## Membrane-enriched proteome of a Pseudomonas putida BIRD-1 ΔaepXVW mutant grown on different phosphorus and nitrogen sources (1 to 250 of 500)

Pseudomonas putida BIRD-1 can use 2-aminoethylphosphonate (2AEP), a phosphonate with a carbon–phosphorus bond, as its sole source of phosphorus or nitrogen. The mutant used here lacks the ABC transporter AepXVW, one of the strain's 2AEP uptake systems. The mutant was grown on succinate minimal medium with high or low phosphate, with 2AEP as the only phosphorus source, or with 2AEP as the only nitrogen source. Membrane-enriched fractions were then analysed to look for other transporters involved in 2AEP uptake.

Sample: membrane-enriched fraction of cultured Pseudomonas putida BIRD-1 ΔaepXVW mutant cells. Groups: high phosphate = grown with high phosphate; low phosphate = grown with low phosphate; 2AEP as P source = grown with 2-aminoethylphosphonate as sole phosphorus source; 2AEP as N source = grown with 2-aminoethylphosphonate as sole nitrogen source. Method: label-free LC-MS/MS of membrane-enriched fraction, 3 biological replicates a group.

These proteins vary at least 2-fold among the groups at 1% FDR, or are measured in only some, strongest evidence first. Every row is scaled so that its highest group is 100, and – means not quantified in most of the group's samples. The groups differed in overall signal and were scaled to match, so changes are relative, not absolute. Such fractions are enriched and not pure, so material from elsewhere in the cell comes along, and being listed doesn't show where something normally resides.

gene,protein,high phosphate,low phosphate,2AEP as P source,2AEP as N source
PPUBIRD1_0948,"Hydro-lyase, Fe-S type, tartrate/fumarate subfamily, alpha subunit",<1,3,100,19
PPUBIRD1_1354,"Hypothetical protein, conserved",<1,49,100,<1
PPUBIRD1_5121,Phosphate binding protein,<1,100,25,2
PPUBIRD1_1637,"Dipeptidase, putative",100,43,<1,13
PPUBIRD1_4353,"Metallopeptidase, zinc binding protein",<1,82,49,100
PPUBIRD1_3443,Phosphonoacetaldehyde hydrolase,<1,<1,88,100
pstB,,<1,40,100,<1
PPUBIRD1_4459,Probable N-methylproline demethylase,<1,1,100,4
fumC,,100,36,<1,2
PPUBIRD1_2431,"Hypothetical protein, conserved",100,48,<1,<1
pstA,,<1,30,100,<1
PPUBIRD1_2432,"Outer membrane ferric siderophore receptor, putative",100,91,<1,1
PPUBIRD1_2809,UDP-glucose 6-dehydrogenase,<1,<1,100,–
PPUBIRD1_3161,TonB-dependent siderophore receptor,99,100,<1,20
aapP,,5,43,<1,100
PPUBIRD1_5120,Binding-protein-dependent transport systems inner membrane component,–,32,100,<1
uxpB,,–,100,95,<1
PPUBIRD1_4625,TonB-dependent copper receptor,67,100,<1,2
PPUBIRD1_3020,"Phosphate ABC transporter, periplasmic phosphate-binding protein",–,100,79,<1
fpvA,,100,75,<1,20
PPUBIRD1_3958,"Hypothetical protein, conserved",<1,100,6,77
PPUBIRD1_3225,Glutaminase-asparaginase,100,34,2,50
PPUBIRD1_1627,"SyrP protein, putative",100,2,–,<1
PPUBIRD1_1225,Dienelactone hydrolase,10,61,<1,100
PPUBIRD1_1441,2-oxoisovalerate dehydrogenase subunit alpha,100,4,<1,9
PPUBIRD1_2147,FAD-dependent pyridine nucleotide-disulfide oxidoreductase,100,8,17,1
PPUBIRD1_1069,Porin B,100,24,<1,16
phoB,,2,43,100,2
PPUBIRD1_5113,Phosphate regulon sensor protein phoR,3,77,100,2
cox2,,3,100,27,77
PPUBIRD1_0936,Extracellular solute-binding protein,32,26,<1,100
PPUBIRD1_0547,"Hypothetical protein, conserved",100,46,<1,1
aspA,,16,14,100,2
PPUBIRD1_1640,Macrolide export ATP-binding/permease protein macB,100,<1,–,–
PPUBIRD1_2116,Helicase conserved C-terminal domain protein,<1,6,100,5
PPUBIRD1_3956,Glucose-methanol-choline oxidoreductase,3,70,100,31
PPUBIRD1_1629,Linear gramicidin synthase subunit B,100,7,1,–
phoU,,6,28,100,2
PPUBIRD1_0323,"Glycine betaine/L-proline ABC transporter, ATP-binding subunit",30,24,<1,100
PPUBIRD1_1121,Extracellular solute-binding protein,54,40,3,100
potF_2,,21,30,3,100
pnrB,,2,1,100,–
PPUBIRD1_4316,"Homogentisate 1,2-dioxygenase",100,10,<1,16
PPUBIRD1_0450,"Polyamine ABC transporter, periplasmic polyamine-binding protein",23,33,<1,100
PPUBIRD1_0755,"Hypothetical protein, conserved",89,24,3,100
PPUBIRD1_2115,"Hypothetical protein, conserved",–,8,100,4
aapJ,,4,14,1,100
PPUBIRD1_1896,Alcohol dehydrogenase,1,10,100,27
PPUBIRD1_1638,"Hypothetical protein, conserved",100,23,–,3
PPUBIRD1_2120,"Hypothetical protein, conserved",29,17,100,3
PPUBIRD1_5013,Polyphosphate kinase,12,32,100,7
PPUBIRD1_4365,Methylmalonate-semialdehyde dehydrogenase,63,32,4,100
PPUBIRD1_1726,NADH-quinone oxidoreductase subunit G,6,46,100,51
PPUBIRD1_4043,Acriflavin resistance protein,100,94,2,24
pvdE,,100,5,–,–
PPUBIRD1_2697,Putative siderophore receptor,23,100,1,19
PPUBIRD1_1802,Isocitrate dehydrogenase,18,9,100,5
PPUBIRD1_3328,Spore coat U domain protein,19,100,1,75
PPUBIRD1_1727,NADH-quinone oxidoreductase subunit F,6,47,100,65
ntrC,,49,51,7,100
PPUBIRD1_3128,FAD dependent oxidoreductase,–,–,3,100
PPUBIRD1_3954,"Hypothetical protein, conserved",11,25,2,100
amtB,,59,100,3,76
PPUBIRD1_0451,Binding-protein-dependent transport systems inner membrane component,18,100,1,66
PPUBIRD1_4626,"Hypothetical protein, conserved",32,100,4,2
PPUBIRD1_0593,Ethanolamine transporter,23,44,3,100
PPUBIRD1_5099,TonB-system energizer ExbB type-1,100,16,6,8
PPUBIRD1_0130,"Hypothetical protein, conserved",92,14,2,100
PPUBIRD1_0844,Outer membrane porin,21,100,3,90
PPUBIRD1_4160,Major facilitator superfamily metabolite/H(+) symporter,93,100,6,65
PPUBIRD1_0918,FecA-like outer membrane receptor,100,5,2,2
katA,,2,11,100,8
PPUBIRD1_2577,"Outer membrane ferric siderophore receptor, putative",26,100,2,60
PPUBIRD1_3949,"Hypothetical protein, conserved",82,8,2,100
PPUBIRD1_2835,Acyl-homoserine lactone acylase pvdQ,100,13,–,3
PPUBIRD1_5046,Amidohydrolase 3,2,3,100,38
exbD,,100,5,–,4
hslR,,15,80,100,2
PPUBIRD1_2728,"Transcriptional regulator MvaT, P16 subunit, putative",2,100,7,57
PPUBIRD1_4928,LysR family transcriptional regulator,7,93,100,41
PPUBIRD1_4812,"Amino acid ABC transporter, periplasmic amino acid-binding protein",5,16,3,100
PPUBIRD1_3643,"2,4-dienoyl-CoA reductase",5,25,100,43
PPUBIRD1_0456,"Hypothetical protein, conserved",46,29,2,100
PPUBIRD1_1074,Keto-hydroxyglutarate-aldolase/keto-deoxy-phosphogluconate aldolase,8,49,100,33
PPUBIRD1_1414,Acetyl-coenzyme A synthetase 1,16,7,100,30
PPUBIRD1_3025,Hydratase/decarboxylase,11,3,100,7
hupA,,26,73,5,100
braC,,12,47,–,100
PPUBIRD1_4733,TldD/PmbA family protein,100,3,100,–
PPUBIRD1_0966,Superoxide dismutase,4,34,100,96
cadA,,6,100,27,61
PPUBIRD1_2118,"Hypothetical protein, conserved",41,13,100,9
algN,,30,84,7,100
PPUBIRD1_4244,Cytochrome b/b6 domain-containing protein,7,95,91,100
PPUBIRD1_1771,"Hypothetical protein, conserved",17,27,6,100
PPUBIRD1_0849,HlyD family type I secretion membrane fusion protein,100,24,78,5
PPUBIRD1_3374,TatD-related deoxyribonuclease,22,24,100,4
PPUBIRD1_4044,"Efflux transporter, RND family, MFP subunit",100,61,7,28
PPUBIRD1_0915,Ornithine decarboxylase,10,29,100,22
nspC,,4,3,100,7
potF,,21,65,7,100
PPUBIRD1_2995,Aldehyde dehydrogenase,9,8,31,100
rubB,,51,11,100,2
PPUBIRD1_1688,"Hypothetical protein, conserved",94,100,7,83
PPUBIRD1_4072,"Hypothetical protein, conserved",100,58,7,51
glnA,,9,36,25,100
bioH,,100,52,3,68
hmuV,,100,40,6,10
leuD,,7,54,72,100
PPUBIRD1_2789,"Hypothetical protein, conserved",4,83,–,100
PPUBIRD1_0698,Malate dehydrogenase,30,74,5,100
cysH,,9,36,100,60
PPUBIRD1_1478,"Hypothetical protein, conserved",100,4,–,–
PPUBIRD1_3891,ABC-type Fe3+ transport system periplasmic component-like protein,8,79,9,100
PPUBIRD1_0964,"Hypothetical protein, conserved",100,73,12,73
arcC,,36,42,100,13
petC,,12,88,65,100
PPUBIRD1_1611,Siderophore biosynthesis protein,100,18,–,5
ftsZ,,100,20,73,17
PPUBIRD1_3681,UbiE/COQ5 family methyltransferase,100,4,18,13
PPUBIRD1_3876,Substrate-binding region of ABC-type glycine betaine transport system,–,3,–,100
PPUBIRD1_1981,"Hypothetical protein, conserved",100,6,–,7
rpsU,,29,23,11,100
PPUBIRD1_3336,"Hypothetical protein, conserved",100,4,–,23
PPUBIRD1_3297,"Hypothetical protein, conserved",–,11,100,6
PPUBIRD1_1734,Isocitrate lyase,30,22,100,14
actP,,8,49,75,100
PPUBIRD1_4196,"Transcriptional regulator MvaT, P16 subunit",9,61,18,100
cobJ,,100,28,36,3
nuoCD,,15,51,100,56
PPUBIRD1_2060,Catalase-peroxidase,9,73,100,72
leuC,,5,51,100,76
rpmI,,39,19,8,100
PPUBIRD1_4546,"Hypothetical protein, conserved",80,49,100,12
nrdA,,30,22,100,14
PPUBIRD1_4061,Putative lipoprotein,6,80,–,100
PPUBIRD1_4355,Gamma-glutamyltranspeptidase,40,16,–,100
PPUBIRD1_4734,"Hypothetical protein, conserved",88,10,100,13
petA,,10,100,56,100
PPUBIRD1_2597,"Glycosyl transferase, putative",52,76,8,100
soxB,,3,94,18,100
PPUBIRD1_0119,Putative lipoprotein,41,100,5,68
PPUBIRD1_3798,"Hypothetical protein, conserved",30,100,7,23
PPUBIRD1_3309,Fatty acid cistrans isomerase,5,34,54,100
PPUBIRD1_4385,TfoX domain-containing protein,58,63,4,100
PPUBIRD1_0174,Sodium-dependent inorganic phosphate (Pi) transporter,100,5,–,19
PPUBIRD1_1027,Ribosomal RNA large subunit methyltransferase F,100,–,–,6
PPUBIRD1_2047,"Hypothetical protein, conserved",48,20,100,9
PPUBIRD1_1247,Ferritin Dps family protein,100,35,90,18
PPUBIRD1_3811,3-deoxy-D-manno-octulosonate cytidylyltransferase,77,100,11,51
PPUBIRD1_3813,KpsF/GutQ family protein,7,5,100,–
PPUBIRD1_4069,"Methyltransferase, CheR-like protein",57,10,100,9
PPUBIRD1_2048,"Hypothetical protein, conserved",45,25,100,8
fadD2,,100,63,12,51
flgL,,10,44,100,26
PPUBIRD1_3044,Crp/FNR family transcriptional regulator,4,100,92,76
PPUBIRD1_2884,"Hypothetical protein, conserved",7,84,–,100
PPUBIRD1_2179,"Hypothetical protein, conserved",42,100,13,99
PPUBIRD1_3347,Aconitate hydratase 2,16,52,100,50
PPUBIRD1_1110,Glutamate synthase (NADPH),6,37,100,61
PPUBIRD1_3684,LysR family transcriptional regulator,100,7,–,7
rph,,11,52,100,9
coaD,,15,12,100,6
ntrB,,88,57,6,100
glnK,,50,100,13,78
PPUBIRD1_3793,Methyl-accepting chemotaxis sensory transducer,9,82,15,100
PPUBIRD1_3806,Polysaccharide export protein,21,100,12,91
PPUBIRD1_1134,Anti-oxidant AhpCTSA family protein,35,40,100,20
PPUBIRD1_1626,Diaminobutyrate--2-oxoglutarate aminotransferase,100,14,–,–
PPUBIRD1_0449,Spermidine/putrescine ABC transporter ATPase,37,97,15,100
PPUBIRD1_1541,"Hydantoin racemase, putative",100,10,–,5
PPUBIRD1_0888,"Hypothetical protein, conserved",60,100,6,43
PPUBIRD1_0823,"Glycosyl transferase, group 1 family protein",–,9,100,–
PPUBIRD1_3707,3-oxoacyl-[acyl-carrier-protein] synthase II,13,7,100,11
rpsS,,35,45,13,100
PPUBIRD1_0359,Glutathione-independent formaldehyde dehydrogenase,–,22,6,100
PPUBIRD1_0634,Methyl-accepting chemotaxis sensory transducer,100,54,12,88
PPUBIRD1_4796,Poly(hydroxyalkanoate) granule-associated protein,20,100,79,91
mnmG,,79,8,100,52
cox1,,9,97,30,100
PPUBIRD1_2874,Methyl-accepting chemotaxis sensory transducer,40,60,13,100
PPUBIRD1_0581,"Hypothetical protein, conserved",76,25,100,13
argI,,13,46,100,14
PPUBIRD1_3019,Phosphate ABC transporter inner membrane protein,–,11,100,–
bdhA,,100,33,12,18
PPUBIRD1_1325,"Hypothetical protein, conserved",100,11,41,7
PPUBIRD1_0251,Cystine transporter subunit,52,100,11,61
PPUBIRD1_1440,2-oxoisovalerate dehydrogenase subunit beta,100,9,–,18
PPUBIRD1_1119,"Polar amino acid ABC transporter, inner membrane subunit",56,94,12,100
PPUBIRD1_0113,"Hypothetical protein, conserved",100,18,7,21
PPUBIRD1_2608,Polysaccharide export protein,44,59,11,100
argA,,100,65,63,19
rumA,,8,–,100,99
PPUBIRD1_3294,LysR family transcriptional regulator,13,100,74,100
PPUBIRD1_4553,KAP P-loop domain-containing protein,71,28,100,8
PPUBIRD1_4935,"Hypothetical protein, conserved",95,53,100,8
PPUBIRD1_1979,ABC transporter related protein,100,10,–,–
cox3,,7,100,26,73
PPUBIRD1_2361,RND efflux system outer membrane lipoprotein,13,100,82,69
PPUBIRD1_2807,Saccharopine dehydrogenase,21,51,100,18
PPUBIRD1_2417,Putative GAF sensor protein,48,25,100,10
PPUBIRD1_3895,ABC transporter ATP-binding protein,13,36,100,31
nuoI,,16,57,100,82
gstE,,58,39,100,19
PPUBIRD1_0260,Outer membrane porin,12,100,56,74
PPUBIRD1_4703,"Hypothetical protein, conserved",67,15,100,9
PPUBIRD1_0325,"Glycine betaine/L-proline ABC transporter, periplasmic binding protein",13,36,–,100
dinG,,11,–,100,9
PPUBIRD1_4632,ABC transporter related protein,23,33,–,100
rpsL,,32,30,17,100
PPUBIRD1_0514,30S ribosomal protein S11,29,40,17,100
PPUBIRD1_1083,Sulfatase domain-containing protein,11,65,8,100
PPUBIRD1_2249,PAS/PAC sensor hybrid histidine kinase,84,11,100,16
ccoO,,18,97,71,100
PPUBIRD1_4393,C4-type zinc finger DksA/TraR family protein,7,100,45,90
PPUBIRD1_0724,"Hypothetical protein, conserved",12,100,8,65
rpsN,,24,34,23,100
dnaB,,53,15,100,14
dadX,,–,–,8,100
rplP,,61,38,15,100
PPUBIRD1_3442,2-aminoethylphosphonate--pyruvate transaminase,–,–,17,100
PPUBIRD1_1639,RND efflux transporter,100,67,–,10
PPUBIRD1_2355,4-hydroxyphenylpyruvate dioxygenase,100,29,16,71
PPUBIRD1_1463,Beta-ketoacyl-acyl-carrier-protein synthase I,29,31,100,18
cynT,,22,39,100,47
aapQ,,11,50,–,100
thiC,,30,19,100,18
pykA,,28,52,100,23
PPUBIRD1_3521,ABC transporter ATP-binding protein,34,23,100,17
PPUBIRD1_2868,Pyridine nucleotide-disulfide oxidoreductase family protein,60,52,100,20
infC,,14,57,14,100
PPUBIRD1_2166,"Aldehyde oxidase and xanthine dehydrogenase, molybdopterin binding protein",–,16,100,37
PPUBIRD1_3548,"Hypothetical protein, conserved",100,53,30,13
nrdB,,31,22,100,13
kdsA,,94,100,19,50
PPUBIRD1_1285,"Hypothetical protein, conserved",–,–,100,11
PPUBIRD1_1552,"Sulfate ABC transporter, periplasmic sulfate-binding protein",14,65,–,100
aspC,,45,20,100,15
tonB,,100,35,–,15
PPUBIRD1_5098,NAD-dependent epimerase/dehydratase,95,100,12,20
PPUBIRD1_1162,Pyridoxal-phosphate dependent enzyme family protein,97,13,100,28
PPUBIRD1_1997,"Hypothetical protein, conserved",25,64,18,100
PPUBIRD1_4629,Inner-membrane translocator,31,44,–,100
PPUBIRD1_0599,"Hypothetical protein, conserved",100,88,22,92
cioA,,15,100,50,65
PPUBIRD1_0271,S1 RNA-binding domain-containing protein,55,11,100,21
PPUBIRD1_1597,Iron-sulfur cluster-binding protein,16,67,76,100
nudC,,15,14,100,10
PPUBIRD1_3110,General substrate transporter,42,100,14,70
PPUBIRD1_0441,Chaperone surA,31,90,18,100

Phosphate-starvation (Pho regulon) proteins, namely the PstA and PstB transporter subunits, the PhoB–PhoR two-component system and periplasmic phosphate-binding proteins, are raised under low phosphate and with 2AEP as phosphorus source, and near zero with high phosphate or with 2AEP as nitrogen source. Phosphonoacetaldehyde hydrolase, which cleaves the C–P bond during 2AEP breakdown, was near zero in both phosphate conditions and high only when 2AEP was supplied. The preparation is an enriched fraction rather than pure membranes, so soluble enzymes such as fumarase also appear.